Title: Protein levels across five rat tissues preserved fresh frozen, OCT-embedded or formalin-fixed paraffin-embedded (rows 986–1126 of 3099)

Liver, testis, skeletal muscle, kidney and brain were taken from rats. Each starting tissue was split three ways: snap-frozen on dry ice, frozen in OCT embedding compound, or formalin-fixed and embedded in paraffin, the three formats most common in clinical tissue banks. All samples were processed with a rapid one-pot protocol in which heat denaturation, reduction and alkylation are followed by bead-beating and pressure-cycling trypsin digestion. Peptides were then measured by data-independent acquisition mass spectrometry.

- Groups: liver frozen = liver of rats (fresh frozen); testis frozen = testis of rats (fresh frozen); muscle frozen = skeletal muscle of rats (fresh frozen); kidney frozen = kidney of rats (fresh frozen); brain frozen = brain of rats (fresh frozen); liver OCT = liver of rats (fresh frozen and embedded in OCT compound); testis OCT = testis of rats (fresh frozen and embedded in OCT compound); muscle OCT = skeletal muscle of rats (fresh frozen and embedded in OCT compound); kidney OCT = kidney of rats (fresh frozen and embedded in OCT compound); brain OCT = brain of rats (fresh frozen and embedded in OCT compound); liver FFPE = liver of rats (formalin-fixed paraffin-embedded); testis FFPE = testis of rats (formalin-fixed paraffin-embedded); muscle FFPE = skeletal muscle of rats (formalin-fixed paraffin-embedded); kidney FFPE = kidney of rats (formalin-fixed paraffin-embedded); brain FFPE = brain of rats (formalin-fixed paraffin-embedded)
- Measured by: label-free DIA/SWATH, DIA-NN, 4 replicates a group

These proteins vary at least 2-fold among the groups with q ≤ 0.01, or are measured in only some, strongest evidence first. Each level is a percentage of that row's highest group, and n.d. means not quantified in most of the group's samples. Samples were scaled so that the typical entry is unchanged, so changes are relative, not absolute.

symbol,protein,liver frozen,testis frozen,muscle frozen,kidney frozen,brain frozen,liver OCT,testis OCT,muscle OCT,kidney OCT,brain OCT,liver FFPE,testis FFPE,muscle FFPE,kidney FFPE,brain FFPE
Prnp,Major prion protein,n.d.,22,n.d.,6,85,n.d.,21,20,9,100,n.d.,12,n.d.,n.d.,45
Pole3,DNA polymerase epsilon subunit 3,8,100,n.d.,16,n.d.,n.d.,80,n.d.,17,n.d.,n.d.,80,n.d.,n.d.,n.d.
Gsk3b,Glycogen synthase kinase-3 beta,6,16,40,15,71,9,18,30,18,77,17,31,n.d.,24,100
Slmap,Sarcolemmal membrane-associated protein,n.d.,40,100,7,14,10,43,19,10,12,n.d.,30,n.d.,n.d.,12
Rps4x,Small ribosomal subunit protein eS4,48,22,17,26,17,48,28,18,24,17,100,42,38,33,25
Add3,Gamma-adducin,7,29,n.d.,73,75,6,26,n.d.,65,75,10,35,n.d.,70,100
Rpl14,Large ribosomal subunit protein eL14,53,27,18,29,16,48,30,16,22,19,100,60,30,37,29
Psmf1,Proteasome inhibitor PI31 subunit,94,96,n.d.,36,50,95,100,48,41,53,63,79,n.d.,23,44
Map4,Microtubule-associated protein 4,28,72,100,33,61,28,56,61,36,70,33,62,81,34,70
Pycr3,Pyrroline-5-carboxylate reductase 3,100,26,29,73,83,84,23,46,61,73,78,18,n.d.,37,66
Tra2b,Transformer-2 protein homolog beta,26,55,10,29,20,29,63,n.d.,26,28,36,100,n.d.,57,53
Ogt,UDP-N-acetylglucosamine--peptide N-acetylglucosaminyltransferase 110 kDa subunit,10,10,n.d.,26,68,15,10,n.d.,22,100,20,13,n.d.,30,57
Hnrnpd,Heterogeneous nuclear ribonucleoprotein D0,28,100,26,39,44,25,83,12,35,49,19,58,15,22,43
Asns,Asparagine synthetase [glutamine-hydrolyzing],7,100,n.d.,4,23,n.d.,94,n.d.,n.d.,19,n.d.,69,n.d.,n.d.,23
Letm1,Mitochondrial proton/calcium exchanger protein,49,22,64,98,100,54,19,40,78,99,35,16,30,58,67
Acsl4,Long-chain-fatty-acid--CoA ligase 4,100,4,n.d.,16,20,54,5,n.d.,15,20,52,4,n.d.,19,16
Lzic,Protein LZIC,17,84,48,29,42,28,100,72,31,45,17,36,27,n.d.,20
Aqp4,Aquaporin-4,n.d.,n.d.,n.d.,n.d.,100,n.d.,n.d.,n.d.,2,99,n.d.,n.d.,n.d.,n.d.,96
Dpyd,Dihydropyrimidine dehydrogenase [NADP(+)],100,10,n.d.,13,n.d.,76,10,n.d.,18,n.d.,89,n.d.,n.d.,21,21
Rpl23a,Large ribosomal subunit protein uL23,65,35,20,24,22,56,35,15,27,21,100,59,45,39,35
Ctsl,Procathepsin L,25,19,n.d.,100,9,14,17,n.d.,56,10,n.d.,20,n.d.,38,8
Mthfd1,"C-1-tetrahydrofolate synthase, cytoplasmic",93,22,31,97,20,100,21,33,71,18,71,18,31,56,18
Ensa,Alpha-endosulfine,7,11,17,5,52,n.d.,12,52,n.d.,100,n.d.,n.d.,n.d.,n.d.,35
Exoc7,Exocyst complex component 7,4,6,n.d.,9,12,7,8,100,11,15,5,5,n.d.,30,8
Qprt,Nicotinate-nucleotide pyrophosphorylase [carboxylating],51,n.d.,n.d.,63,5,100,n.d.,n.d.,74,n.d.,67,n.d.,n.d.,33,n.d.
Eloc,Elongin-C,40,91,100,28,49,33,89,90,33,50,26,62,88,21,41
Atp5f1a,"ATP synthase F(1) complex subunit alpha, mitochondrial",34,12,100,88,65,43,12,66,54,53,43,15,55,60,54
Syngr1,Synaptogyrin-1,n.d.,n.d.,n.d.,1,54,n.d.,n.d.,n.d.,n.d.,100,n.d.,n.d.,n.d.,n.d.,34
Armt1,Damage-control phosphatase ARMT1,9,83,22,5,19,6,100,34,5,18,n.d.,46,n.d.,n.d.,17
Pak1,Serine/threonine-protein kinase PAK 1,n.d.,n.d.,n.d.,5,71,n.d.,n.d.,n.d.,7,100,n.d.,n.d.,n.d.,n.d.,33
Clasp2,CLIP-associating protein 2,n.d.,9,14,3,35,100,10,33,5,33,99,8,n.d.,10,28
Sult1c2,Sulfotransferase 1C2,14,n.d.,n.d.,100,n.d.,12,n.d.,n.d.,99,n.d.,18,n.d.,n.d.,65,n.d.
Cyp27a1,"Sterol 26-hydroxylase, mitochondrial",100,11,n.d.,n.d.,n.d.,71,8,n.d.,n.d.,n.d.,35,10,n.d.,n.d.,n.d.
Atp1a3,Sodium/potassium-transporting ATPase subunit alpha-3,n.d.,n.d.,n.d.,2,100,2,4,n.d.,<1,67,9,n.d.,n.d.,27,55
Lasp1,LIM and SH3 domain protein 1,63,25,26,70,71,56,22,24,86,100,30,10,n.d.,43,39
Mlec,Malectin,100,84,31,59,33,95,71,29,54,29,53,49,n.d.,32,19
Ptprs,Receptor-type tyrosine-protein phosphatase S,n.d.,n.d.,n.d.,11,55,n.d.,n.d.,n.d.,5,100,n.d.,n.d.,n.d.,n.d.,94
Wdr7,WD repeat-containing protein 7,14,12,n.d.,10,88,39,11,n.d.,7,100,6,18,n.d.,19,83
Hnrnpl,Heterogeneous nuclear ribonucleoprotein L,34,100,19,30,31,25,82,17,29,34,29,77,12,26,42
Ncam1,Neural cell adhesion molecule 1,n.d.,n.d.,n.d.,<1,95,n.d.,n.d.,n.d.,<1,100,n.d.,n.d.,n.d.,1,69
Gnai1,Guanine nucleotide-binding protein G(i) subunit alpha-1,n.d.,3,n.d.,10,78,n.d.,4,n.d.,9,100,n.d.,6,n.d.,7,73
Dnajb11,DnaJ homolog subfamily B member 11,88,100,n.d.,33,25,80,95,n.d.,31,29,79,95,n.d.,42,38
Prkar2b,cAMP-dependent protein kinase type II-beta regulatory subunit,n.d.,14,n.d.,3,69,n.d.,14,n.d.,6,100,n.d.,13,n.d.,13,74
Hexb,Beta-hexosaminidase subunit beta,25,22,n.d.,86,27,23,20,n.d.,80,30,42,33,43,100,37
Mcfd2,Multiple coagulation factor deficiency protein 2 homolog,100,19,14,9,n.d.,59,14,n.d.,6,n.d.,34,11,n.d.,n.d.,n.d.
Ran,GTP-binding nuclear protein Ran,26,89,20,26,53,26,100,24,27,50,17,56,15,15,24
Srcin1,SRC kinase signaling inhibitor 1,n.d.,8,n.d.,7,59,n.d.,8,n.d.,8,100,n.d.,12,n.d.,n.d.,70
H2bc1,Histone H2B type 1-A,25,46,21,100,43,56,81,25,87,45,41,54,23,59,56
Adprh,ADP-ribosylhydrolase ARH1,3,34,100,23,38,53,39,n.d.,22,48,30,44,44,76,52
Fdx1,"Adrenodoxin, mitochondrial",100,62,33,38,n.d.,63,71,14,39,n.d.,48,29,n.d.,18,n.d.
Sh3glb2,Endophilin-B2,9,5,n.d.,4,81,n.d.,5,n.d.,4,100,n.d.,8,n.d.,n.d.,68
Cd81,CD81 antigen,27,16,n.d.,15,100,20,8,n.d.,15,68,n.d.,n.d.,n.d.,n.d.,34
Aox3,Aldehyde oxidase 3,100,6,n.d.,4,n.d.,8,8,n.d.,22,n.d.,10,8,29,n.d.,n.d.
RMISv2,IS_protein,18,13,55,27,21,17,17,100,19,28,23,23,81,31,26
Tecr,Very-long-chain enoyl-CoA reductase,63,34,52,14,39,100,41,77,15,43,66,36,59,22,23
Pdk2,"[Pyruvate dehydrogenase (acetyl-transferring)] kinase isozyme 2, mitochondrial",15,11,100,53,43,23,n.d.,68,48,45,19,15,46,53,45
Mug1,Murinoglobulin-1,100,44,29,22,18,51,58,32,38,18,37,25,18,37,12
Tuba8,Tubulin alpha-8 chain,n.d.,53,87,4,12,24,65,100,6,27,n.d.,54,66,n.d.,25
Pitpnm1,Membrane-associated phosphatidylinositol transfer protein 1,n.d.,n.d.,n.d.,5,62,n.d.,6,n.d.,5,70,11,n.d.,n.d.,13,100
S100a4,Protein S100-A4,18,25,73,55,17,26,25,100,78,56,14,n.d.,56,8,13
Lypla2,Acyl-protein thioesterase 2,53,17,24,47,100,73,25,52,48,88,46,21,n.d.,28,45
Stx12,Syntaxin-12,27,95,55,38,91,23,93,33,34,100,16,98,n.d.,31,87
Nup50,Nuclear pore complex protein Nup50,15,92,n.d.,13,12,14,100,n.d.,14,6,n.d.,45,n.d.,n.d.,n.d.
Cp,Ceruloplasmin,100,58,50,41,23,34,61,28,55,13,31,46,42,68,16
Mecr,"Enoyl-[acyl-carrier-protein] reductase, mitochondrial",57,24,63,55,30,92,23,n.d.,60,34,100,22,n.d.,54,37
H1-5,Histone H1.5,64,31,100,69,67,35,27,40,61,47,31,15,29,38,86
Nexn,Nexilin,n.d.,9,100,84,24,10,10,89,70,n.d.,n.d.,16,51,24,n.d.
Ddah2,Putative hydrolase DDAH2,5,44,28,52,79,10,54,17,45,70,11,51,24,49,100
Flot1,Flotillin-1,12,11,n.d.,40,61,18,18,30,39,83,26,19,n.d.,66,100
Sncg,Gamma-synuclein,n.d.,8,34,12,23,n.d.,6,100,15,22,n.d.,n.d.,n.d.,n.d.,40
Timm21,Mitochondrial import inner membrane translocase subunit Tim21,21,19,100,84,35,31,12,97,78,37,25,n.d.,n.d.,72,50
Phgdh,D-3-phosphoglycerate dehydrogenase,n.d.,100,n.d.,82,65,n.d.,98,n.d.,59,70,6,64,n.d.,27,58
Mpp2,MAGUK p55 subfamily member 2,11,14,n.d.,21,43,11,13,n.d.,15,100,13,12,n.d.,n.d.,58
Ppp2r1b,Serine/threonine-protein phosphatase 2A 65 kDa regulatory subunit A beta isoform,21,33,29,23,92,28,40,48,26,100,35,41,53,27,94
Pacs1,Phosphofurin acidic cluster sorting protein 1,n.d.,23,n.d.,10,77,n.d.,25,n.d.,11,100,n.d.,49,n.d.,35,73
Sh3gl1,Endophilin-A2,14,41,n.d.,14,60,n.d.,42,17,10,100,n.d.,27,n.d.,n.d.,45
Gfm1,"Elongation factor G, mitochondrial",35,19,79,93,45,58,20,64,86,38,64,33,34,100,52
Col5a1,Collagen alpha-1(V) chain,n.d.,10,55,14,n.d.,14,23,100,22,n.d.,n.d.,9,61,18,n.d.
Rps24,Small ribosomal subunit protein eS24,56,28,12,22,16,34,27,27,19,22,100,63,43,38,23
Fank1,Fibronectin type 3 and ankyrin repeat domains 1 protein,100,7,n.d.,61,7,n.d.,6,n.d.,n.d.,7,n.d.,7,n.d.,23,n.d.
Canx,Calnexin,100,95,19,46,64,82,89,11,49,52,34,46,25,24,32
Gk,Glycerol kinase,36,52,n.d.,41,14,81,43,n.d.,36,12,100,70,n.d.,45,18
Gmppa,Mannose-1-phosphate guanylyltransferase regulatory subunit alpha,68,17,n.d.,33,34,76,21,n.d.,30,32,100,26,n.d.,28,34
Upb1,Beta-ureidopropionase,62,n.d.,n.d.,15,n.d.,95,n.d.,n.d.,19,n.d.,100,n.d.,n.d.,19,n.d.
Dnah1,Dynein axonemal heavy chain 1,100,3,n.d.,6,n.d.,13,4,n.d.,14,17,2,3,n.d.,n.d.,n.d.
Hagh,"Hydroxyacylglutathione hydrolase, mitochondrial",57,100,21,49,27,98,98,16,63,22,81,93,19,56,26
Psma3,Proteasome subunit alpha type-3,47,60,23,32,34,49,59,31,32,36,77,100,58,47,53
Lipa,Lysosomal acid lipase/cholesteryl ester hydrolase,100,21,n.d.,12,n.d.,42,6,n.d.,12,25,22,n.d.,n.d.,n.d.,n.d.
Phb2,Prohibitin-2,89,29,38,74,59,100,35,36,65,62,81,43,28,76,62
Nln,"Neurolysin, mitochondrial",74,22,30,37,28,100,27,63,36,38,77,24,31,39,24
Sec61a1,Protein transport protein Sec61 subunit alpha isoform 1,97,25,13,22,17,100,32,n.d.,27,42,93,21,n.d.,18,30
Rpl18a,Large ribosomal subunit protein eL20,43,27,14,20,15,38,23,20,19,17,100,62,43,39,25
Hexa,Beta-hexosaminidase subunit alpha,43,31,n.d.,100,22,37,31,n.d.,86,22,45,40,n.d.,87,20
Dpys,Dihydropyrimidinase,75,n.d.,n.d.,19,n.d.,89,n.d.,n.d.,17,8,100,n.d.,n.d.,17,n.d.
Ndufa9,"NADH dehydrogenase [ubiquinone] 1 alpha subcomplex subunit 9, mitochondrial",25,16,100,60,72,31,14,73,58,67,41,21,85,70,69
Sfxn3,Sideroflexin-3,n.d.,33,n.d.,15,70,n.d.,37,5,18,100,n.d.,25,n.d.,16,56
Crip2,Cysteine-rich protein 2,91,11,51,46,51,100,13,22,57,56,64,n.d.,n.d.,44,28
Thtpa,Thiamine-triphosphatase,26,21,n.d.,24,100,33,22,n.d.,26,79,36,16,n.d.,16,58
Alpl,"Alkaline phosphatase, tissue-nonspecific isozyme",n.d.,19,n.d.,100,5,17,20,n.d.,86,n.d.,n.d.,29,n.d.,88,n.d.
Tmed9,Transmembrane emp24 domain-containing protein 9,100,40,18,33,23,65,30,14,24,20,52,25,n.d.,22,14
Hmox1,Heme oxygenase 1,18,30,n.d.,100,n.d.,9,28,n.d.,88,n.d.,14,37,n.d.,n.d.,n.d.
Gap43,Neuromodulin,n.d.,n.d.,3,n.d.,87,n.d.,n.d.,n.d.,n.d.,69,n.d.,n.d.,n.d.,n.d.,100
G6pdx,Glucose-6-phosphate 1-dehydrogenase,100,34,n.d.,37,84,38,32,n.d.,42,62,60,26,n.d.,44,83
Rpl32,Large ribosomal subunit protein eL32,68,35,24,23,14,53,31,19,26,16,100,51,43,35,24
Atp5f1d,"ATP synthase F(1) complex subunit delta, mitochondrial",36,13,100,79,53,40,12,59,48,47,41,15,47,70,60
Prkar2a,cAMP-dependent protein kinase type II-alpha regulatory subunit,31,72,100,34,51,23,62,84,32,55,36,82,95,50,67
Ppif,"Peptidyl-prolyl cis-trans isomerase F, mitochondrial",81,12,66,40,36,100,18,n.d.,47,22,57,n.d.,n.d.,n.d.,n.d.
Myo1c,Unconventional myosin-Ic,24,23,64,86,15,25,27,64,97,17,33,27,69,100,18
Hnrnph1,Heterogeneous nuclear ribonucleoprotein H,17,98,n.d.,18,27,12,60,n.d.,19,25,22,100,n.d.,28,61
Mea1,Male-enhanced antigen 1,n.d.,73,n.d.,n.d.,6,n.d.,49,n.d.,n.d.,n.d.,n.d.,100,n.d.,n.d.,14
Tmem126a,Transmembrane protein 126A,35,14,63,70,34,69,27,100,61,32,17,n.d.,n.d.,27,n.d.
Csnk1a1,Casein kinase I isoform alpha,14,92,n.d.,25,29,19,100,n.d.,27,31,18,67,n.d.,20,18
Map1s,Microtubule-associated protein 1S,n.d.,24,n.d.,15,76,n.d.,34,n.d.,19,97,18,53,n.d.,36,100
Rmdn2,Regulator of microtubule dynamics protein 2,100,11,n.d.,23,n.d.,68,14,n.d.,23,n.d.,37,n.d.,n.d.,n.d.,n.d.
Lct,Lactase/phlorizin hydrolase,n.d.,8,n.d.,69,n.d.,n.d.,6,n.d.,33,n.d.,n.d.,n.d.,n.d.,100,n.d.
Synpo,Synaptopodin,6,n.d.,100,33,15,n.d.,n.d.,25,26,89,n.d.,n.d.,46,13,24
Sdc4,Syndecan-4,15,6,n.d.,100,34,37,n.d.,n.d.,86,52,27,9,n.d.,82,64
Pon1,Serum paraoxonase/arylesterase 1,85,4,n.d.,4,6,100,5,n.d.,7,11,68,6,n.d.,16,n.d.
Kng1,Kininogen-1,100,57,83,40,22,45,71,41,43,14,36,29,34,35,n.d.
Plgrkt,Plasminogen receptor (KT),51,12,62,61,99,46,n.d.,55,50,100,17,n.d.,n.d.,19,20
Plcb4,"1-phosphatidylinositol 4,5-bisphosphate phosphodiesterase beta-4",n.d.,5,47,1,13,n.d.,n.d.,100,n.d.,5,n.d.,14,n.d.,n.d.,19
Tmod1,Tropomodulin-1,n.d.,20,42,n.d.,33,n.d.,17,100,5,19,n.d.,19,79,n.d.,17
Sccpdh,Saccharopine dehydrogenase-like oxidoreductase,27,98,12,21,30,31,100,12,20,20,29,78,12,18,27
Magt1,Dolichyl-diphosphooligosaccharide--protein glycosyltransferase subunit MAGT1,43,30,90,30,4,64,82,n.d.,34,n.d.,100,51,52,66,n.d.
Padi2,Protein-arginine deiminase type-2,n.d.,3,100,7,18,n.d.,4,5,n.d.,9,n.d.,n.d.,19,n.d.,14
Tmed5,Transmembrane emp24 domain-containing protein 5,98,14,23,29,22,100,16,n.d.,33,19,80,19,n.d.,37,14
Pcyt2,Ethanolamine-phosphate cytidylyltransferase,100,16,16,17,36,100,19,50,16,31,95,22,n.d.,16,36
Sec22b,Vesicle-trafficking protein SEC22b,100,77,22,38,57,78,73,33,33,70,58,53,36,26,58
Opa1,"Dynamin-like GTPase OPA1, mitochondrial",28,24,50,58,100,36,24,48,52,95,22,20,32,35,57
Ank3,Ankyrin-3,23,17,39,100,73,31,15,30,92,77,23,19,46,85,61
Fcgrt,IgG receptor FcRn large subunit p51,78,12,n.d.,47,10,78,18,n.d.,48,n.d.,100,19,n.d.,29,n.d.
Prdx3,"Thioredoxin-dependent peroxide reductase, mitochondrial",24,25,64,100,54,41,36,91,73,48,51,46,60,100,59
Klhl10,Kelch-like protein 10,21,13,93,19,46,11,12,n.d.,11,38,13,22,100,n.d.,18
Cacnb1,Voltage-dependent L-type calcium channel subunit beta-1,n.d.,n.d.,70,n.d.,7,n.d.,n.d.,100,n.d.,7,n.d.,n.d.,57,n.d.,n.d.
Rad50,DNA repair protein RAD50,21,18,61,25,24,18,18,100,22,31,26,26,97,42,29
Trappc3,Trafficking protein particle complex subunit 3,25,59,n.d.,46,75,28,65,28,46,75,52,100,42,64,99
Sds,L-serine dehydratase/L-threonine deaminase,25,n.d.,n.d.,2,n.d.,43,n.d.,n.d.,4,n.d.,100,n.d.,n.d.,n.d.,n.d.
Gfm2,"Ribosome-releasing factor 2, mitochondrial",n.d.,n.d.,n.d.,10,5,4,8,n.d.,6,n.d.,10,12,100,17,7
Lxn,Latexin,n.d.,8,n.d.,11,55,n.d.,n.d.,n.d.,10,100,n.d.,n.d.,n.d.,8,45
Gpm6a,Neuronal membrane glycoprotein M6-a,n.d.,n.d.,n.d.,3,41,33,21,n.d.,6,98,100,49,n.d.,14,24
Psmb2,Proteasome subunit beta type-2,39,46,26,30,29,38,47,30,29,27,70,100,61,49,55